== Proteome of zebrafish PAC2 embryonic cells over four weeks of culture growth (1 to 196 of 1177) ==

PAC2 is a permanent cell line derived from zebrafish embryos and is used as an in vitro alternative to whole fish in chemical toxicity testing. Cells were seeded and harvested 4, 7, 11, 18 and 28 days later, spanning early, mid and late exponential growth through early and late stationary phase, when the culture is confluent and division slows. The peptides measured are those that did not bind during iron-based phosphopeptide enrichment, so they represent mainly the unphosphorylated bulk proteome of the cells.

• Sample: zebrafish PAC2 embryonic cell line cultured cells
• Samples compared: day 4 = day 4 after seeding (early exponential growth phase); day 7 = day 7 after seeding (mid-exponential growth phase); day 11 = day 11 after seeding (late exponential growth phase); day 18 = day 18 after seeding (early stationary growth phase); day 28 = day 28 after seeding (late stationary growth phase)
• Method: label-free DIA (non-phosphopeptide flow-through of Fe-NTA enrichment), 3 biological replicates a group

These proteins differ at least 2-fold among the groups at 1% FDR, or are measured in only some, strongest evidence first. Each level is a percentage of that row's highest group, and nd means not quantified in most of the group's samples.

{"gene": "ndrg2", "name": "Protein NDRG2", "day 4": 7, "day 7": 12, "day 11": 39, "day 18": 92, "day 28": 100}
{"gene": "lum", "name": "Lumican", "day 4": 5, "day 7": 23, "day 11": 82, "day 18": 98, "day 28": 100}
{"gene": "ifitm1", "name": "IFITM1", "day 4": "nd", "day 7": 4, "day 11": 48, "day 18": 100, "day 28": 72}
{"gene": "hspb1", "name": "Heat shock protein beta-1", "day 4": 8, "day 7": 7, "day 11": 19, "day 18": 54, "day 28": 100}
{"gene": "cd248b", "name": "Endosialin", "day 4": 6, "day 7": 17, "day 11": 49, "day 18": 81, "day 28": 100}
{"gene": "tyms", "name": "Thymidylate synthase", "day 4": 100, "day 7": 89, "day 11": 44, "day 18": 13, "day 28": 11}
{"gene": "sqlea", "name": "Squalene monooxygenase", "day 4": 100, "day 7": 95, "day 11": 26, "day 18": 8, "day 28": 5}
{"gene": "plpp2a", "name": "Phospholipid phosphatase 2", "day 4": 5, "day 7": 22, "day 11": 51, "day 18": 74, "day 28": 100}
{"gene": "dut", "name": "Deoxyuridine 5'-triphosphate nucleotidohydrolase", "day 4": 100, "day 7": 88, "day 11": 22, "day 18": 12, "day 28": 10}
{"gene": "pcna", "name": "Proliferating cell nuclear antigen", "day 4": 100, "day 7": 89, "day 11": 41, "day 18": 15, "day 28": 13}
{"gene": "A0A8M9PSK5", "name": "", "day 4": 12, "day 7": 16, "day 11": 38, "day 18": 88, "day 28": 100}
{"gene": "aclya", "name": "ATP-citrate synthase", "day 4": 100, "day 7": 70, "day 11": 57, "day 18": 20, "day 28": 12}
{"gene": "sts", "name": "Steroid sulfatase (microsomal), isozyme S", "day 4": 15, "day 7": 14, "day 11": 19, "day 18": 49, "day 28": 100}
{"gene": "col6a2", "name": "Collagen alpha-2(VI) chain", "day 4": 12, "day 7": 14, "day 11": 46, "day 18": 100, "day 28": 89}
{"gene": "cdk1", "name": "Cyclin-dependent kinase 1", "day 4": 100, "day 7": 78, "day 11": 45, "day 18": 16, "day 28": 17}
{"gene": "cryabb", "name": "Alpha-crystallin B chain", "day 4": 11, "day 7": 10, "day 11": 18, "day 18": 99, "day 28": 100}
{"gene": "hmgcs1", "name": "Hydroxymethylglutaryl-CoA synthase", "day 4": 85, "day 7": 100, "day 11": 75, "day 18": 27, "day 28": 15}
{"gene": "adamts1", "name": "A disintegrin and metalloproteinase with thrombospondin motifs 1", "day 4": "nd", "day 7": "nd", "day 11": 6, "day 18": 53, "day 28": 100}
{"gene": "tlr3", "name": "Toll-like receptor 3", "day 4": 18, "day 7": 13, "day 11": 21, "day 18": 65, "day 28": 100}
{"gene": "pcolce2b", "name": "Procollagen C-endopeptidase enhancer 2b", "day 4": 100, "day 7": 74, "day 11": 34, "day 18": 24, "day 28": 14}
{"gene": "col11a1b", "name": "Collagen type XI alpha-1b", "day 4": 13, "day 7": 23, "day 11": 47, "day 18": 98, "day 28": 100}
{"gene": "ncapd2", "name": "Condensin complex subunit 1", "day 4": 92, "day 7": 100, "day 11": 64, "day 18": 23, "day 28": 17}
{"gene": "col5a2a", "name": "Collagen, type V, alpha 2a precursor", "day 4": 11, "day 7": 21, "day 11": 55, "day 18": 100, "day 28": 80}
{"gene": "sema3e", "name": "Semaphorin-3E isoform X1", "day 4": 100, "day 7": 81, "day 11": 27, "day 18": 15, "day 28": 15}
{"gene": "pcyt2", "name": "ethanolamine-phosphate cytidylyltransferase", "day 4": 100, "day 7": 98, "day 11": 71, "day 18": 20, "day 28": 15}
{"gene": "wdhd1", "name": "WD repeat and HMG-box DNA-binding protein 1", "day 4": 100, "day 7": 100, "day 11": 46, "day 18": 15, "day 28": 12}
{"gene": "mmp2", "name": "72 kDa type IV collagenase", "day 4": 8, "day 7": 34, "day 11": 62, "day 18": 84, "day 28": 100}
{"gene": "mcm5", "name": "DNA replication licensing factor MCM5", "day 4": 100, "day 7": 97, "day 11": 62, "day 18": 24, "day 28": 19}
{"gene": "ercc6l", "name": "DNA excision repair protein ERCC-6-like", "day 4": 100, "day 7": 88, "day 11": 47, "day 18": 21, "day 28": 16}
{"gene": "anln", "name": "Anillin", "day 4": 100, "day 7": 66, "day 11": 13, "day 18": 9, "day 28": 12}
{"gene": "dnmt1", "name": "DNA (cytosine-5)-methyltransferase", "day 4": 100, "day 7": 89, "day 11": 43, "day 18": 19, "day 28": 15}
{"gene": "smc2", "name": "Structural maintenance of chromosomes protein", "day 4": 93, "day 7": 100, "day 11": 69, "day 18": 25, "day 28": 19}
{"gene": "A0A8M1REI0", "name": "", "day 4": 89, "day 7": 100, "day 11": 54, "day 18": 16, "day 28": 13}
{"gene": "A0A8M6Z0G5", "name": "", "day 4": 15, "day 7": 21, "day 11": 47, "day 18": 95, "day 28": 100}
{"gene": "dap1b", "name": "Death-associated protein-like 1 homolog", "day 4": "nd", "day 7": 5, "day 11": 31, "day 18": 65, "day 28": 100}
{"gene": "tfr1b", "name": "Transferrin receptor protein 1", "day 4": 100, "day 7": 91, "day 11": 50, "day 18": 18, "day 28": 23}
{"gene": "armc1l", "name": "Armadillo repeat-containing protein 1", "day 4": 100, "day 7": 75, "day 11": 24, "day 18": 14, "day 28": 11}
{"gene": "mcm7", "name": "DNA replication licensing factor MCM7", "day 4": 100, "day 7": 100, "day 11": 64, "day 18": 27, "day 28": 20}
{"gene": "rrm1", "name": "Ribonucleoside-diphosphate reductase", "day 4": 97, "day 7": 100, "day 11": 53, "day 18": 21, "day 28": 18}
{"gene": "top2a", "name": "DNA topoisomerase 2", "day 4": 100, "day 7": 81, "day 11": 33, "day 18": 16, "day 28": 17}
{"gene": "uhrf1", "name": "E3 ubiquitin-protein ligase UHRF1", "day 4": 100, "day 7": 87, "day 11": 30, "day 18": 17, "day 28": 16}
{"gene": "si:dkey-7j14.6", "name": "Si:dkey-7j14.6", "day 4": 16, "day 7": 27, "day 11": 48, "day 18": 71, "day 28": 100}
{"gene": "chaf1a", "name": "Chromatin assembly factor 1 subunit A", "day 4": 100, "day 7": 100, "day 11": 43, "day 18": 16, "day 28": 11}
{"gene": "fdft1", "name": "Squalene synthase", "day 4": 100, "day 7": 91, "day 11": 45, "day 18": 11, "day 28": 12}
{"gene": "col26a1", "name": "Uncharacterized protein col26a1 isoform X1", "day 4": 17, "day 7": 27, "day 11": 59, "day 18": 83, "day 28": 100}
{"gene": "epha2a", "name": "receptor protein-tyrosine kinase", "day 4": 100, "day 7": 67, "day 11": 9, "day 18": 16, "day 28": 22}
{"gene": "msh2", "name": "DNA mismatch repair protein", "day 4": 99, "day 7": 100, "day 11": 47, "day 18": 23, "day 28": 20}
{"gene": "kif4", "name": "Kinesin family member 4", "day 4": 100, "day 7": 97, "day 11": 39, "day 18": 17, "day 28": 16}
{"gene": "anln2", "name": "Anillin, actin binding protein 2 isoform X5", "day 4": 100, "day 7": 80, "day 11": 19, "day 18": 10, "day 28": 10}
{"gene": "col18a1a", "name": "Collagen type XVIII alpha 1 chain a isoform X2", "day 4": 18, "day 7": 20, "day 11": 33, "day 18": 73, "day 28": 100}
{"gene": "ncaph", "name": "Condensin complex subunit 2", "day 4": 85, "day 7": 100, "day 11": 62, "day 18": 23, "day 28": 19}
{"gene": "rrm2", "name": "Ribonucleoside-diphosphate reductase subunit M2", "day 4": 100, "day 7": 89, "day 11": 42, "day 18": 13, "day 28": 16}
{"gene": "mcm2", "name": "DNA replication licensing factor MCM2", "day 4": 99, "day 7": 100, "day 11": 62, "day 18": 25, "day 28": 19}
{"gene": "fbln7", "name": "Fibulin-7 isoform X3", "day 4": 4, "day 7": 8, "day 11": 18, "day 18": 100, "day 28": 88}
{"gene": "A0A8M2BDZ6", "name": "", "day 4": 18, "day 7": 17, "day 11": 39, "day 18": 100, "day 28": 71}
{"gene": "smc4", "name": "Structural maintenance of chromosomes protein", "day 4": 93, "day 7": 100, "day 11": 57, "day 18": 27, "day 28": 21}
{"gene": "plxdc2b", "name": "Plexin domain containing 2", "day 4": 16, "day 7": 23, "day 11": 51, "day 18": 100, "day 28": 81}
{"gene": "mcm3", "name": "DNA replication licensing factor MCM3", "day 4": 100, "day 7": 100, "day 11": 63, "day 18": 26, "day 28": 20}
{"gene": "kctd15", "name": "BTB/POZ domain-containing protein kctd15", "day 4": 17, "day 7": 16, "day 11": 28, "day 18": 76, "day 28": 100}
{"gene": "erlin2", "name": "Erlin-2", "day 4": 23, "day 7": 23, "day 11": 40, "day 18": 78, "day 28": 100}
{"gene": "mcmbp", "name": "Mini-chromosome maintenance complex-binding protein", "day 4": 100, "day 7": 95, "day 11": 59, "day 18": 29, "day 28": 21}
{"gene": "A0A8M9PT57", "name": "", "day 4": 18, "day 7": 19, "day 11": 64, "day 18": 100, "day 28": 86}
{"gene": "p4ha1a", "name": "Prolyl 4-hydroxylase subunit alpha-1", "day 4": 20, "day 7": 23, "day 11": 42, "day 18": 79, "day 28": 100}
{"gene": "msh6", "name": "DNA mismatch repair protein", "day 4": 100, "day 7": 89, "day 11": 42, "day 18": 19, "day 28": 17}
{"gene": "si:ch211-266i6.3", "name": "Cytoskeleton-associated protein 2 isoform X2", "day 4": 100, "day 7": 84, "day 11": 25, "day 18": 10, "day 28": 10}
{"gene": "mcm6", "name": "DNA replication licensing factor MCM6", "day 4": 90, "day 7": 100, "day 11": 54, "day 18": 24, "day 28": 20}
{"gene": "mcm4", "name": "DNA replication licensing factor MCM4", "day 4": 89, "day 7": 100, "day 11": 58, "day 18": 27, "day 28": 20}
{"gene": "tk1", "name": "Thymidine kinase", "day 4": 100, "day 7": 65, "day 11": 34, "day 18": 10, "day 28": 12}
{"gene": "ugt1b1", "name": "UDP-glucuronosyltransferase", "day 4": "nd", "day 7": "nd", "day 11": "nd", "day 18": 8, "day 28": 100}
{"gene": "synpo", "name": "Synaptopodin", "day 4": 22, "day 7": 25, "day 11": 49, "day 18": 85, "day 28": 100}
{"gene": "flot2a", "name": "Flotillin-2a", "day 4": 22, "day 7": 33, "day 11": 47, "day 18": 71, "day 28": 100}
{"gene": "fto", "name": "Alpha-ketoglutarate-dependent dioxygenase FTO", "day 4": 16, "day 7": 14, "day 11": 25, "day 18": 59, "day 28": 100}
{"gene": "col1a1b", "name": "Collagen, type I, alpha 1b isoform X1", "day 4": 12, "day 7": 39, "day 11": 84, "day 18": 100, "day 28": 74}
{"gene": "pola2", "name": "DNA polymerase alpha subunit B", "day 4": 100, "day 7": 86, "day 11": 48, "day 18": 24, "day 28": 23}
{"gene": "cdk2", "name": "cyclin-dependent kinase", "day 4": 100, "day 7": 90, "day 11": 61, "day 18": 28, "day 28": 23}
{"gene": "ENSBTAP00000009406", "name": "", "day 4": 100, "day 7": 42, "day 11": 19, "day 18": 13, "day 28": 13}
{"gene": "igfbp6b", "name": "Insulin-like growth factor-binding protein 6", "day 4": 13, "day 7": 20, "day 11": 66, "day 18": 100, "day 28": 68}
{"gene": "lig1", "name": "DNA ligase", "day 4": 88, "day 7": 100, "day 11": 52, "day 18": 21, "day 28": 20}
{"gene": "mthfd2", "name": "Bifunctional methylenetetrahydrofolate dehydrogenase/cyclohydrolase, mitochondrial", "day 4": 100, "day 7": 85, "day 11": 17, "day 18": 16, "day 28": 20}
{"gene": "col1a2", "name": "Collagen alpha-2(I) chain isoform X1", "day 4": 14, "day 7": 39, "day 11": 74, "day 18": 100, "day 28": 68}
{"gene": "A0A8M2BG98", "name": "", "day 4": 20, "day 7": 16, "day 11": 41, "day 18": 87, "day 28": 100}
{"gene": "hells", "name": "Proliferation-associated SNF2-like protein", "day 4": 100, "day 7": 81, "day 11": 27, "day 18": 15, "day 28": 12}
{"gene": "pole", "name": "DNA polymerase epsilon catalytic subunit", "day 4": 95, "day 7": 100, "day 11": 56, "day 18": 22, "day 28": 19}
{"gene": "chaf1b", "name": "Chromatin assembly factor 1 subunit B", "day 4": 100, "day 7": 88, "day 11": 47, "day 18": 18, "day 28": 14}
{"gene": "acp2", "name": "Lysosomal acid phosphatase", "day 4": 16, "day 7": 15, "day 11": 29, "day 18": 64, "day 28": 100}
{"gene": "col2a1b", "name": "Collagen type II, alpha-1b", "day 4": 100, "day 7": 6, "day 11": 18, "day 18": 86, "day 28": 75}
{"gene": "col12a1b", "name": "Collagen alpha-1(XII) chain", "day 4": 19, "day 7": 24, "day 11": 54, "day 18": 100, "day 28": 93}
{"gene": "lgmn", "name": "Legumain", "day 4": 16, "day 7": 13, "day 11": 27, "day 18": 76, "day 28": 100}
{"gene": "asf1ba", "name": "Histone chaperone asf1b-A", "day 4": 100, "day 7": 79, "day 11": 52, "day 18": 24, "day 28": 17}
{"gene": "sephs3", "name": "Selenide, water dikinase 3", "day 4": 22, "day 7": 25, "day 11": 37, "day 18": 85, "day 28": 100}
{"gene": "shmt1", "name": "Serine hydroxymethyltransferase", "day 4": 100, "day 7": 99, "day 11": 71, "day 18": 34, "day 28": 26}
{"gene": "flot1b", "name": "Flotillin", "day 4": 26, "day 7": 35, "day 11": 50, "day 18": 72, "day 28": 100}
{"gene": "ak1", "name": "Adenylate kinase isoenzyme 1", "day 4": 24, "day 7": 23, "day 11": 37, "day 18": 70, "day 28": 100}
{"gene": "hp1bp3", "name": "Heterochromatin protein 1-binding protein 3", "day 4": 25, "day 7": 31, "day 11": 52, "day 18": 80, "day 28": 100}
{"gene": "scarb1", "name": "Scavenger receptor class B member 1", "day 4": 19, "day 7": 10, "day 11": 28, "day 18": 56, "day 28": 100}
{"gene": "zgc:110843", "name": "Uncharacterized protein LOC541492", "day 4": 28, "day 7": 18, "day 11": 30, "day 18": 83, "day 28": 100}
{"gene": "lpin1a", "name": "phosphatidate phosphatase", "day 4": 20, "day 7": 21, "day 11": 33, "day 18": 87, "day 28": 100}
{"gene": "prim2", "name": "DNA primase large subunit", "day 4": 100, "day 7": 96, "day 11": 50, "day 18": 15, "day 28": 14}
{"gene": "kpna2", "name": "Importin subunit alpha", "day 4": 100, "day 7": 59, "day 11": 31, "day 18": 15, "day 28": 14}
{"gene": "crabp2a", "name": "Cellular retinoic acid binding protein type II", "day 4": 100, "day 7": 96, "day 11": 59, "day 18": 25, "day 28": 14}
{"gene": "dck", "name": "Dck protein", "day 4": 100, "day 7": 84, "day 11": 32, "day 18": 17, "day 28": 22}
{"gene": "cyp27a2", "name": "Si:ch211-113j14.1", "day 4": 22, "day 7": 21, "day 11": 47, "day 18": 82, "day 28": 100}
{"gene": "cluh", "name": "Clustered mitochondria protein homolog", "day 4": 99, "day 7": 100, "day 11": 51, "day 18": 28, "day 28": 28}
{"gene": "rpa3", "name": "Replication protein A 14 kDa subunit", "day 4": 100, "day 7": 97, "day 11": 74, "day 18": 30, "day 28": 18}
{"gene": "slc44a2", "name": "Choline transporter-like protein 2", "day 4": 22, "day 7": 27, "day 11": 59, "day 18": 85, "day 28": 100}
{"gene": "macroh2a2", "name": "Core histone macro-H2A", "day 4": 27, "day 7": 32, "day 11": 47, "day 18": 85, "day 28": 100}
{"gene": "itih6", "name": "Inter-alpha-trypsin inhibitor heavy chain H6", "day 4": 19, "day 7": 30, "day 11": 59, "day 18": 100, "day 28": 98}
{"gene": "col8a2", "name": "Collagen alpha-2(VIII) chain isoform X1", "day 4": 9, "day 7": 9, "day 11": 16, "day 18": 37, "day 28": 100}
{"gene": "rpa1", "name": "Replication protein A 70 kDa DNA-binding subunit", "day 4": 89, "day 7": 100, "day 11": 68, "day 18": 32, "day 28": 24}
{"gene": "hif1an", "name": "Hypoxia-inducible factor 1-alpha inhibitor", "day 4": 100, "day 7": 94, "day 11": 25, "day 18": 15, "day 28": 22}
{"gene": "mrc2", "name": "C-type mannose receptor 2", "day 4": 23, "day 7": 39, "day 11": 58, "day 18": 91, "day 28": 100}
{"gene": "fanci", "name": "Fanconi anemia group I protein isoform X1", "day 4": 100, "day 7": 92, "day 11": 49, "day 18": 14, "day 28": 19}
{"gene": "si:dkey-224e22.2", "name": "Beta-galactosidase", "day 4": 31, "day 7": 25, "day 11": 40, "day 18": 82, "day 28": 100}
{"gene": "asmt2", "name": "Acetylserotonin O-methyltransferase", "day 4": 26, "day 7": 16, "day 11": 33, "day 18": 75, "day 28": 100}
{"gene": "pkp3a", "name": "Plakophilin-3a isoform X2", "day 4": 100, "day 7": 71, "day 11": 38, "day 18": 12, "day 28": 8}
{"gene": "tfr1a", "name": "Transferrin receptor protein 1", "day 4": 100, "day 7": 93, "day 11": 46, "day 18": 23, "day 28": 23}
{"gene": "lss", "name": "Terpene cyclase/mutase family member", "day 4": 88, "day 7": 100, "day 11": 88, "day 18": 34, "day 28": 25}
{"gene": "ddx21", "name": "RNA helicase", "day 4": 100, "day 7": 91, "day 11": 37, "day 18": 25, "day 28": 29}
{"gene": "lyar", "name": "Cell growth-regulating nucleolar protein", "day 4": 100, "day 7": 85, "day 11": 51, "day 18": 27, "day 28": 22}
{"gene": "pde10a", "name": "Phosphodiesterase", "day 4": 10, "day 7": 4, "day 11": 30, "day 18": 79, "day 28": 100}
{"gene": "pdcd4a", "name": "Programmed cell death protein 4", "day 4": 28, "day 7": 25, "day 11": 57, "day 18": 90, "day 28": 100}
{"gene": "arfip1", "name": "Arfaptin-1 isoform X1", "day 4": 27, "day 7": 31, "day 11": 52, "day 18": 75, "day 28": 100}
{"gene": "scinlb", "name": "Macrophage-capping protein", "day 4": 23, "day 7": 31, "day 11": 59, "day 18": 93, "day 28": 100}
{"gene": "col11a1a", "name": "Collagen, type XI, alpha 1a", "day 4": 14, "day 7": 24, "day 11": 51, "day 18": 100, "day 28": 73}
{"gene": "loxl3a", "name": "Lysyl oxidase homolog 3A", "day 4": "nd", "day 7": 15, "day 11": 41, "day 18": 95, "day 28": 100}
{"gene": "tagln3b", "name": "Transgelin", "day 4": 96, "day 7": 100, "day 11": 58, "day 18": 27, "day 28": 21}
{"gene": "cdh1", "name": "Cadherin-1", "day 4": 100, "day 7": 98, "day 11": 56, "day 18": 25, "day 28": 19}
{"gene": "lyn", "name": "Tyrosine-protein kinase", "day 4": 26, "day 7": 30, "day 11": 45, "day 18": 76, "day 28": 100}
{"gene": "flot2b", "name": "Flotillin", "day 4": 15, "day 7": 31, "day 11": 46, "day 18": 73, "day 28": 100}
{"gene": "svild", "name": "Supervillin d", "day 4": 26, "day 7": 29, "day 11": 44, "day 18": 74, "day 28": 100}
{"gene": "puraa", "name": "Pur-alpha", "day 4": 31, "day 7": 31, "day 11": 40, "day 18": 74, "day 28": 100}
{"gene": "iqgap3", "name": "IQGAP3 protein", "day 4": 100, "day 7": 91, "day 11": 44, "day 18": 27, "day 28": 32}
{"gene": "sccpdhb", "name": "Saccharopine dehydrogenase-like oxidoreductase", "day 4": 31, "day 7": 33, "day 11": 53, "day 18": 87, "day 28": 100}
{"gene": "col1a1a", "name": "Chihuahua", "day 4": 17, "day 7": 39, "day 11": 78, "day 18": 100, "day 28": 78}
{"gene": "gapdh", "name": "Glyceraldehyde-3-phosphate dehydrogenase", "day 4": 100, "day 7": 48, "day 11": 21, "day 18": 20, "day 28": 18}
{"gene": "mecp2", "name": "Methyl-CpG-binding protein 2", "day 4": 20, "day 7": 15, "day 11": 29, "day 18": 61, "day 28": 100}
{"gene": "nrp2b", "name": "Neuropilin", "day 4": 28, "day 7": 32, "day 11": 49, "day 18": 82, "day 28": 100}
{"gene": "rplp2a", "name": "Large ribosomal subunit protein P2", "day 4": 15, "day 7": 20, "day 11": 29, "day 18": 69, "day 28": 100}
{"gene": "ncapd3", "name": "Condensin-2 complex subunit D3", "day 4": 100, "day 7": 87, "day 11": 57, "day 18": 26, "day 28": 21}
{"gene": "dnajb5", "name": "DnaJ heat shock protein family (Hsp40) member B5", "day 4": 100, "day 7": 84, "day 11": 34, "day 18": 13, "day 28": 18}
{"gene": "pola1", "name": "DNA polymerase", "day 4": 100, "day 7": 94, "day 11": 42, "day 18": 18, "day 28": 15}
{"gene": "sema3c", "name": "Semaphorin-3C", "day 4": 100, "day 7": 50, "day 11": "nd", "day 18": 12, "day 28": 18}
{"gene": "pbk", "name": "Lymphokine-activated killer T-cell-originated protein kinase homolog", "day 4": 100, "day 7": 76, "day 11": 29, "day 18": 11, "day 28": 9}
{"gene": "pnp5b", "name": "Purine nucleoside phosphorylase", "day 4": 100, "day 7": 83, "day 11": 44, "day 18": 24, "day 28": 23}
{"gene": "ssrp1a", "name": "FACT complex subunit SSRP1", "day 4": 100, "day 7": 92, "day 11": 60, "day 18": 37, "day 28": 30}
{"gene": "lmbrd1", "name": "Lysosomal cobalamin transport escort protein LMBD1", "day 4": 12, "day 7": 18, "day 11": 54, "day 18": 75, "day 28": 100}
{"gene": "rfc5", "name": "Activator 1 subunit 5", "day 4": 100, "day 7": 92, "day 11": 55, "day 18": 32, "day 28": 28}
{"gene": "si:dkey-12l12.1", "name": "Uncharacterized protein si:dkey-12l12.1 isoform X1", "day 4": 91, "day 7": 100, "day 11": 63, "day 18": 25, "day 28": 16}
{"gene": "impdh1b", "name": "Inosine-5'-monophosphate dehydrogenase", "day 4": 31, "day 7": 31, "day 11": 54, "day 18": 95, "day 28": 100}
{"gene": "mki67", "name": "Marker of proliferation Ki-67", "day 4": 100, "day 7": 97, "day 11": 36, "day 18": 22, "day 28": 17}
{"gene": "A0A8M9PN24", "name": "", "day 4": 32, "day 7": 33, "day 11": 60, "day 18": 95, "day 28": 100}
{"gene": "ccnb1", "name": "G2/mitotic-specific cyclin-B1", "day 4": 100, "day 7": 87, "day 11": 31, "day 18": 17, "day 28": 18}
{"gene": "ch25hl3", "name": "Cholesterol 25-hydroxylase", "day 4": "nd", "day 7": 15, "day 11": 64, "day 18": 66, "day 28": 100}
{"gene": "dnajc9", "name": "DnaJ homolog subfamily C member 9", "day 4": 100, "day 7": 95, "day 11": 67, "day 18": 32, "day 28": 27}
{"gene": "slit3", "name": "Slit homolog 3 (Drosophila)", "day 4": 100, "day 7": 60, "day 11": 31, "day 18": 25, "day 28": 35}
{"gene": "fancd2", "name": "FA complementation group D2", "day 4": 100, "day 7": 86, "day 11": 38, "day 18": 20, "day 28": 19}
{"gene": "ggcx", "name": "Vitamin K-dependent gamma-carboxylase", "day 4": 27, "day 7": 37, "day 11": 55, "day 18": 93, "day 28": 100}
{"gene": "chchd10", "name": "Coiled-coil-helix-coiled-coil-helix domain-containing 10", "day 4": 97, "day 7": 100, "day 11": 65, "day 18": 21, "day 28": 18}
{"gene": "rfc2", "name": "Replication factor C subunit 2", "day 4": 100, "day 7": 97, "day 11": 68, "day 18": 32, "day 28": 27}
{"gene": "cdc45", "name": "CDC45 cell division cycle 45 homolog (S. cerevisiae)", "day 4": 100, "day 7": 70, "day 11": 43, "day 18": 19, "day 28": 16}
{"gene": "igflr1", "name": "IGF-like family receptor 1", "day 4": 100, "day 7": 78, "day 11": 47, "day 18": 27, "day 28": 24}
{"gene": "si:ch211-175m2.5", "name": "Si:ch211-175m2.5", "day 4": 33, "day 7": 23, "day 11": 63, "day 18": 100, "day 28": 84}
{"gene": "A0A8M9PEG3", "name": "", "day 4": "nd", "day 7": "nd", "day 11": 8, "day 18": 11, "day 28": 100}
{"gene": "mtr", "name": "Methionine synthase", "day 4": 100, "day 7": 96, "day 11": 58, "day 18": 28, "day 28": 30}
{"gene": "pon2", "name": "Paraoxonase", "day 4": 21, "day 7": 23, "day 11": 57, "day 18": 84, "day 28": 100}
{"gene": "prxl2b", "name": "Prostamide/prostaglandin F synthase", "day 4": 100, "day 7": 83, "day 11": 66, "day 18": 43, "day 28": 27}
{"gene": "pdk4", "name": "Protein-serine/threonine kinase", "day 4": 29, "day 7": 26, "day 11": 30, "day 18": 66, "day 28": 100}
{"gene": "cyp8b1.3", "name": "Cytochrome P450 8B3", "day 4": 23, "day 7": 9, "day 11": 24, "day 18": 44, "day 28": 100}
{"gene": "M9MMA4", "name": "", "day 4": 100, "day 7": 67, "day 11": 34, "day 18": 26, "day 28": 26}
{"gene": "rnaseh2a", "name": "Ribonuclease", "day 4": 98, "day 7": 100, "day 11": 78, "day 18": 36, "day 28": 25}
{"gene": "rcn3", "name": "Reticulocalbin 3, EF-hand calcium binding domain", "day 4": 22, "day 7": 24, "day 11": 45, "day 18": 79, "day 28": 100}
{"gene": "rpa2", "name": "Replication factor A protein 2", "day 4": 88, "day 7": 100, "day 11": 62, "day 18": 35, "day 28": 21}
{"gene": "rfc4", "name": "Replication factor C subunit 4", "day 4": 93, "day 7": 100, "day 11": 58, "day 18": 27, "day 28": 28}
{"gene": "cyp51", "name": "Lanosterol 14-alpha demethylase", "day 4": 93, "day 7": 100, "day 11": 69, "day 18": 23, "day 28": 22}
{"gene": "chek2", "name": "Serine/threonine-protein kinase Chk2 isoform X1", "day 4": 89, "day 7": 100, "day 11": 70, "day 18": 40, "day 28": 27}
{"gene": "A0A8M3B2N6", "name": "", "day 4": 19, "day 7": 30, "day 11": 53, "day 18": 93, "day 28": 100}
{"gene": "ncapg", "name": "Condensin complex subunit 3", "day 4": 94, "day 7": 100, "day 11": 68, "day 18": 31, "day 28": 21}
{"gene": "tdh", "name": "L-threonine 3-dehydrogenase, mitochondrial", "day 4": 96, "day 7": 100, "day 11": 22, "day 18": 25, "day 28": 60}
{"gene": "ube2c", "name": "Ubiquitin-conjugating enzyme E2 C", "day 4": 100, "day 7": 96, "day 11": 38, "day 18": 22, "day 28": 25}
{"gene": "A0A8M3AZH0", "name": "", "day 4": 16, "day 7": 25, "day 11": 36, "day 18": 74, "day 28": 100}
{"gene": "rbms1a", "name": "RNA-binding motif, single-stranded-interacting protein 1 isoform X2", "day 4": 100, "day 7": 95, "day 11": 39, "day 18": 23, "day 28": 22}
{"gene": "srpx", "name": "Sushi repeat-containing protein SRPX isoform X1", "day 4": 100, "day 7": 90, "day 11": 30, "day 18": 15, "day 28": 13}
{"gene": "kctd12.1", "name": "BTB/POZ domain-containing protein KCTD12.1", "day 4": 20, "day 7": 14, "day 11": 33, "day 18": 78, "day 28": 100}
{"gene": "gxylt2", "name": "UDP-D-xylose:beta-D-glucoside alpha-1,3-D-xylosyltransferase", "day 4": 29, "day 7": 30, "day 11": 53, "day 18": 85, "day 28": 100}
{"gene": "cbsb", "name": "Cystathionine beta-synthase", "day 4": 88, "day 7": 100, "day 11": 73, "day 18": 24, "day 28": 36}
{"gene": "erlin1", "name": "Erlin-1", "day 4": 32, "day 7": 33, "day 11": 45, "day 18": 74, "day 28": 100}
{"gene": "fdps", "name": "Farnesyl pyrophosphate synthase", "day 4": 100, "day 7": 82, "day 11": 79, "day 18": 39, "day 28": 22}
{"gene": "ociad2", "name": "OCIA domain-containing 2", "day 4": 100, "day 7": 55, "day 11": 25, "day 18": 23, "day 28": 22}
{"gene": "rpe65b", "name": "All-trans-retinyl ester 13-cis isomerohydrolase", "day 4": 25, "day 7": 28, "day 11": 53, "day 18": 79, "day 28": 100}
{"gene": "hmgn6", "name": "High mobility group nucleosome-binding domain 6", "day 4": 24, "day 7": 13, "day 11": 5, "day 18": 82, "day 28": 100}
{"gene": "stat2", "name": "Signal transducer and activator of transcription", "day 4": 19, "day 7": 37, "day 11": 76, "day 18": 54, "day 28": 100}
{"gene": "rnaseh2c", "name": "Ribonuclease H2 subunit C", "day 4": 100, "day 7": 98, "day 11": 59, "day 18": 20, "day 28": 12}
{"gene": "A0A8M2BAY8", "name": "", "day 4": 100, "day 7": 88, "day 11": 29, "day 18": 19, "day 28": 20}
{"gene": "pole2", "name": "DNA polymerase epsilon subunit", "day 4": 100, "day 7": 94, "day 11": 58, "day 18": 20, "day 28": 23}
{"gene": "igfbp5b", "name": "Insulin-like growth factor-binding protein 5", "day 4": 82, "day 7": 100, "day 11": 55, "day 18": 21, "day 28": 18}
{"gene": "lxn", "name": "Latexin isoform X5", "day 4": 24, "day 7": 20, "day 11": 48, "day 18": 92, "day 28": 100}

Proteins of DNA replication and mitosis, such as PCNA, MCM5, CDK1, thymidylate synthase and anillin, are highest in the first week and fall to low levels by the stationary phase, as do cholesterol and lipid synthesis enzymes such as squalene monooxygenase, HMG-CoA synthase and ATP-citrate synthase. Several extracellular matrix components and remodelling enzymes, including lumican, collagens V, VI and XI, MMP2 and ADAMTS1, rise toward the stationary phase, though procollagen C-endopeptidase enhancer 2b falls. The small heat shock proteins HSPB1 and alpha-crystallin B also climb late, consistent with stress in dense, long-term cultures.